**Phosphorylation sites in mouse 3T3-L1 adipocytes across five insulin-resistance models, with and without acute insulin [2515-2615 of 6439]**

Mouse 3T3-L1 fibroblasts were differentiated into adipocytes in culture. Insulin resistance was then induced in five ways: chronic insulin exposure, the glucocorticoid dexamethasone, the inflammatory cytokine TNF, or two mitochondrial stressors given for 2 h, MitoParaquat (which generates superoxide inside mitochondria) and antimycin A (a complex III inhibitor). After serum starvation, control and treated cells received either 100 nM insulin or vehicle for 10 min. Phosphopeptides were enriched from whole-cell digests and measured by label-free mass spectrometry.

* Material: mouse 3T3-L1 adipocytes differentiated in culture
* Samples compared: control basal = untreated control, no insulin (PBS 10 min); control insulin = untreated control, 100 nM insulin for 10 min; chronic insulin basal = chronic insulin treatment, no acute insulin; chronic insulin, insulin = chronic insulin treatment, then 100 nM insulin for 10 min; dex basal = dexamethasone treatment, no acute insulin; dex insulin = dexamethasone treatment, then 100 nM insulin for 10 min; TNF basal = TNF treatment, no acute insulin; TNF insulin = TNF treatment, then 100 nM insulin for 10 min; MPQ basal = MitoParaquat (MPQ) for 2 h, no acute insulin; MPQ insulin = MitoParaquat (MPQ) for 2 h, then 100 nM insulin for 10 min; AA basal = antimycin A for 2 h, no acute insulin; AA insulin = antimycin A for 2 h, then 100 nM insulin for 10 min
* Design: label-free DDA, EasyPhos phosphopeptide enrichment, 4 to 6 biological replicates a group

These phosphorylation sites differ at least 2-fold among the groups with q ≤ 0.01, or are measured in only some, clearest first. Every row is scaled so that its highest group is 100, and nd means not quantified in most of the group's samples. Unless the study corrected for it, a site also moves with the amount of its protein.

gene name,residue,accession,name,control basal,control insulin,chronic insulin basal,"chronic insulin, insulin",dex basal,dex insulin,TNF basal,TNF insulin,MPQ basal,MPQ insulin,AA basal,AA insulin
Jcad,S1165,Q5DTX6,Junctional cadherin 5-associated protein,28,41,73,100,20,34,39,37,29,44,32,31
Tanc1,S1665,Q0VGY8,Protein TANC1,60,56,48,58,25,42,100,91,64,59,55,26
Map1a,S1900,Q9QYR6,Microtubule-associated protein 1A,39,10,68,100,26,11,54,37,57,43,98,74
Mtor,T2474,Q9JLN9,Serine/threonine-protein kinase mTOR,28,62,nd,20,12,100,nd,40,nd,64,nd,40
Rtn4,S165,Q99P72,Reticulon-4,78,61,100,86,48,38,92,83,85,64,87,67
Peg10,S8,Q7TN75,Retrotransposon-derived protein PEG10,14,15,100,74,13,12,15,21,22,18,24,19
Syde2,S743,E9PUP1,"Synapse defective 1, Rho GTPase, homolog 2 (C. elegans)",55,58,41,45,82,100,nd,13,56,55,39,43
Numa1,S269,E9Q7G0,Nuclear mitotic apparatus protein 1,58,69,nd,nd,nd,nd,93,100,49,77,27,21
Mid1ip1,T66,Q9CQ20,Mid1-interacting protein 1,26,85,48,47,10,46,30,31,28,100,31,52
Pitpnm2,S630,Q6ZPQ6,Membrane-associated phosphatidylinositol transfer protein 2,100,81,44,34,54,47,43,40,96,76,88,93
Akt2,T451,Q60823,RAC-beta serine/threonine-protein kinase,100,93,46,42,28,25,26,48,80,82,57,88
Prkag2,S71,Q91WG5,5'-AMP-activated protein kinase subunit gamma-2,35,100,27,92,21,66,16,81,31,86,18,80
Gja1,S365,P23242,Gap junction alpha-1 protein,29,37,98,100,38,34,47,50,33,31,30,28
Slc16a1,S491,P53986,Monocarboxylate transporter 1,71,65,100,80,34,32,50,57,66,54,62,67
Rsf1,S401,E9PWW9,Remodeling and spacing factor 1,33,25,nd,nd,15,nd,100,81,19,nd,21,nd
Pdzd2,S923,E9Q1M1,PDZ domain-containing protein 2,91,79,49,38,100,89,51,45,75,58,28,39
Znf106,S876,O88466,Zinc finger protein 106,12,46,100,15,26,37,8,27,13,27,nd,22
Raver1,T494,Q9CW46,Ribonucleoprotein PTB-binding 1,nd,92,nd,nd,nd,100,nd,46,nd,65,nd,40
Tmf1,S340,B9EKI3,TATA element modulatory factor,54,50,87,100,44,36,92,78,64,60,58,52
Farp2,S1058,Q91VS8,"FERM, ARHGEF and pleckstrin domain-containing protein 2",60,100,24,35,21,56,31,59,41,82,24,47
Prr5,S373,Q812A5,Proline-rich protein 5,nd,33,23,14,80,100,18,23,18,53,20,28
Tp53bp1,S433,P70399,TP53-binding protein 1,30,100,17,18,10,56,27,67,32,99,38,69
Arhgef10,S1210,Q8C033,Rho guanine nucleotide exchange factor 10,85,69,44,22,16,13,87,100,40,56,80,64
Map1s,S462,Q8C052,Microtubule-associated protein 1S,73,81,88,78,36,42,67,68,76,78,100,93
Etv6,S215,P97360,Transcription factor ETV6,43,41,70,72,89,76,100,91,52,53,57,49
Phldb1,S387,Q6PDH0,Pleckstrin homology-like domain family B member 1,92,72,54,86,41,95,97,85,80,100,50,57
Rad23a,S123,P54726,UV excision repair protein RAD23 homolog A,53,51,85,86,100,89,55,48,50,53,54,52
Dvl3,S48,Q61062,Segment polarity protein dishevelled homolog DVL-3,78,77,100,82,59,51,57,61,71,46,38,39
Pcm1,S69,Q9R0L6,Pericentriolar material 1 protein,53,41,54,100,23,19,85,69,47,66,47,60
Svil,S248,Q8K4L3,Supervillin,41,41,21,5,13,nd,100,49,nd,17,18,14
Vcp,S748,Q01853,Transitional endoplasmic reticulum ATPase,89,85,93,100,48,40,52,55,79,82,97,97
Arhgef18,S1385,Q6P9R4,Rho guanine nucleotide exchange factor 18,18,85,21,45,11,100,nd,87,18,58,14,48
Ssbp1,S67,Q9CYR0,"Single-stranded DNA-binding protein, mitochondrial",33,34,41,33,100,77,43,34,32,28,35,30
Arhgef17,T170,Q80U35,Rho guanine nucleotide exchange factor 17,35,41,20,18,15,40,84,100,43,44,19,25
Mkrn2,S139,Q9ERV1,E3 ubiquitin-protein ligase makorin-2,72,100,56,55,57,74,42,42,59,81,69,82
Cdc42bpa,S1697,Q3UU96,Serine/threonine-protein kinase MRCK alpha,73,22,100,60,52,32,41,15,97,36,54,30
Tnip1,S447,Q9WUU8,TNFAIP3-interacting protein 1,nd,100,nd,45,19,100,nd,98,5,nd,nd,52
Prkab2,S107,Q6PAM0,5'-AMP-activated protein kinase subunit beta-2,22,21,55,50,100,85,31,29,24,21,65,61
Heatr5a,S1704,Q5PRF0,HEAT repeat-containing protein 5A,98,86,74,72,17,26,85,100,63,58,52,82
Map1a,S2243,Q9QYR6,Microtubule-associated protein 1A,24,40,39,36,6,7,38,24,20,100,16,33
Bod1l,S656,E9Q6J5,Biorientation of chromosomes in cell division protein 1-like 1,26,97,nd,21,67,75,32,63,42,84,43,100
Cdc42ep4,S103,Q9JM96,Cdc42 effector protein 4,20,14,8,nd,100,48,36,41,19,20,18,11
Ablim1,S475,Q8K4G5,Actin-binding LIM protein 1,71,84,100,100,38,43,76,76,64,78,55,59
Ahnak,S5378,E9Q616,AHNAK nucleoprotein,nd,73,nd,60,35,50,25,100,23,83,nd,57
Rai14,S293,Q9EP71,Ankycorbin,14,100,nd,39,nd,30,nd,48,15,75,nd,28
Zc3h14,S390,Q8BJ05,Zinc finger CCCH domain-containing protein 14,35,79,29,34,47,100,37,61,22,76,38,70
Tnks1bp1,S1136,P58871,182 kDa tankyrase-1-binding protein,32,41,46,53,49,54,91,100,34,42,37,42
Bcl2l13,S285,P59017,Bcl-2-like protein 13,64,53,48,44,74,76,60,56,58,53,100,93
Ankrd17,S2043,Q99NH0,Ankyrin repeat domain-containing protein 17,31,69,38,75,75,100,35,62,41,80,52,72
Ube2v1,S146,Q9CZY3,Ubiquitin-conjugating enzyme E2 variant 1,45,45,62,61,60,44,100,80,39,41,48,41
Tjp2,S1044,Q9Z0U1,Tight junction protein 2,56,51,70,100,26,31,79,62,33,54,19,38
Sec16a,S1995,E9QAT4,Protein transport protein Sec16A,18,100,nd,nd,20,81,nd,62,22,94,nd,74
Rab3gap1,T535,Q80UJ7,Rab3 GTPase-activating protein catalytic subunit,22,nd,nd,15,8,nd,11,100,5,nd,nd,nd
Prrc2c,S102,Q3TLH4,Protein PRRC2C,54,74,63,81,42,69,94,100,32,71,38,60
Rfx7,S418,F8VPJ6,DNA-binding protein RFX7,nd,93,nd,27,nd,91,nd,62,nd,100,nd,68
Lemd2,S145,Q6DVA0,LEM domain-containing protein 2,49,40,31,23,100,89,71,56,55,63,49,54
Peak1,T507,Q69Z38,Inactive tyrosine-protein kinase PEAK1,41,28,55,57,24,nd,100,65,43,29,34,24
Khdrbs1,T71,Q60749,"KH domain-containing, RNA-binding, signal transduction-associated protein 1",7,nd,8,29,nd,nd,14,100,3,nd,11,47
Myl12b/Myl9,S20,Q3THE2,Myosin regulatory light chain 12B,27,20,21,13,100,63,41,26,26,25,40,20
Sync,S314,Q9EPM5,Syncoilin,25,9,28,14,12,59,100,38,35,12,26,12
Tjp2,S960,Q9Z0U1,Tight junction protein 2,66,61,98,95,51,44,100,95,62,56,62,57
Phrf1,S1169 and/or S1173,A6H619,PHD and RING finger domain-containing protein 1,37,30,30,19,100,69,35,24,40,33,40,42
Camkk2,S99,Q8C078,Calcium/calmodulin-dependent protein kinase kinase 2,65,19,80,24,98,64,100,57,84,25,56,53
Pgrmc2,S202,Q80UU9,Membrane-associated progesterone receptor component 2,63,52,84,79,40,38,76,63,81,74,100,79
Seh1l,S260,Q8R2U0,Nucleoporin SEH1,98,81,71,66,31,24,64,72,89,75,100,92
Atxn2l,S503,Q7TQH0,Ataxin-2-like protein,35,nd,31,nd,100,20,41,7,45,nd,32,14
Ppp1r9b,S205,Q6R891,Neurabin-2,23,100,11,39,14,69,19,51,10,98,nd,71
Ulk1,S760,O70405,Serine/threonine-protein kinase ULK1,10,100,nd,43,nd,20,nd,44,nd,35,nd,31
Myo9b,S1335,Q9QY06,Unconventional myosin-IXb,74,87,47,55,18,nd,100,97,85,67,91,88
Reps1,T478,O54916,RalBP1-associated Eps domain-containing protein 1,nd,nd,nd,6,100,nd,nd,nd,nd,nd,29,38
Usp15,S229,Q8R5H1,Ubiquitin carboxyl-terminal hydrolase 15,56,100,48,51,41,73,59,73,46,81,43,65
Tns3,S934,Q5SSZ5,Tensin-3,53,50,42,49,93,85,97,100,50,51,35,57
Larp4,S378,Q8BWW4,La-related protein 4,nd,54,20,16,11,100,nd,55,nd,70,5,nd
Akap12,S613,Q9WTQ5,A-kinase anchor protein 12,73,74,78,96,37,28,56,56,91,100,95,84
Utp14b,S445,Q6EJB6,U3 small nucleolar RNA-associated protein 14 homolog B,34,29,100,83,nd,nd,26,13,43,40,45,27
Pxn,T132,Q8VI36,Paxillin,nd,89,42,100,41,51,36,61,9,91,8,nd
Bnip3l,S94,Q9Z2F7,BCL2/adenovirus E1B 19 kDa protein-interacting protein 3-like,23,73,53,100,38,100,39,64,17,98,32,55
Srrm1,S427,Q52KI8,Serine/arginine repetitive matrix protein 1,72,54,52,33,100,80,36,23,76,62,76,87
Lrrfip1,S509,Q3UZ39,Leucine-rich repeat flightless-interacting protein 1,31,14,48,nd,7,13,nd,100,26,19,nd,30
Ube4b,S86,Q9ES00,Ubiquitin conjugation factor E4 B,100,10,55,11,6,6,25,19,54,12,21,13
Naa80,S44,Q9R123,N-alpha-acetyltransferase 80,nd,100,nd,37,nd,43,nd,49,nd,76,nd,47
Map1s,S465,Q8C052,Microtubule-associated protein 1S,69,82,85,70,21,33,70,68,83,87,100,88
Tjp2,S239,Q9Z0U1,Tight junction protein 2,57,85,97,90,38,58,87,100,48,74,54,60
Ahnak,S385,E9Q616,AHNAK nucleoprotein,60,43,81,96,100,84,42,48,58,42,36,31
Lats1,S463,Q8BYR2,Serine/threonine-protein kinase LATS1,62,100,46,54,52,71,48,90,57,89,58,93
Hcar2,S323,Q9EP66,Hydroxycarboxylic acid receptor 2,61,69,24,15,nd,5,21,100,99,57,49,98
Mfsd8,S6,Q8BH31,Major facilitator superfamily domain-containing protein 8,100,78,45,44,32,28,58,68,75,64,72,69
Nelfe,S115,P19426,Negative elongation factor E,41,83,50,59,61,94,41,70,36,100,47,87
Srrm1,S429,Q52KI8,Serine/arginine repetitive matrix protein 1,72,55,52,33,100,80,36,23,77,62,76,87
Cgnl1,S252,Q6AW69,Cingulin-like protein 1,15,82,84,87,nd,77,35,100,nd,96,nd,57
Pik3r4,S905,Q8VD65,Phosphoinositide 3-kinase regulatory subunit 4,nd,100,nd,63,nd,64,nd,54,nd,94,7,28
Phldb1,S1022,Q6PDH0,Pleckstrin homology-like domain family B member 1,71,72,14,nd,57,nd,55,69,56,100,35,62
Fgfr1,S452,P16092,Fibroblast growth factor receptor 1,16,85,nd,36,12,57,23,55,13,100,21,36
Irs2,S587,P81122,Insulin receptor substrate 2,40,76,39,48,83,100,16,58,nd,80,36,60
Phf2,S893,Q9WTU0,Lysine-specific demethylase PHF2,32,100,37,49,40,78,57,81,31,86,29,65
Map4k4,S795,P97820,Mitogen-activated protein kinase kinase kinase kinase 4,71,79,55,51,36,44,69,100,63,68,47,63
Gsn,T740,P13020,Gelsolin,39,41,49,54,78,74,100,71,45,45,41,46
Znf609,S417,Q8BZ47,Zinc finger protein 609,4,nd,nd,nd,nd,nd,nd,100,nd,nd,21,nd
Jpt1,S131,P97825,Jupiter microtubule associated homolog 1,31,81,35,56,33,63,74,90,39,100,53,66
Atxn2l,S337,Q7TQH0,Ataxin-2-like protein,60,44,97,100,55,45,75,57,64,48,52,40
Plin4,S44,O88492,Perilipin-4,47,11,20,nd,32,nd,33,9,54,13,100,87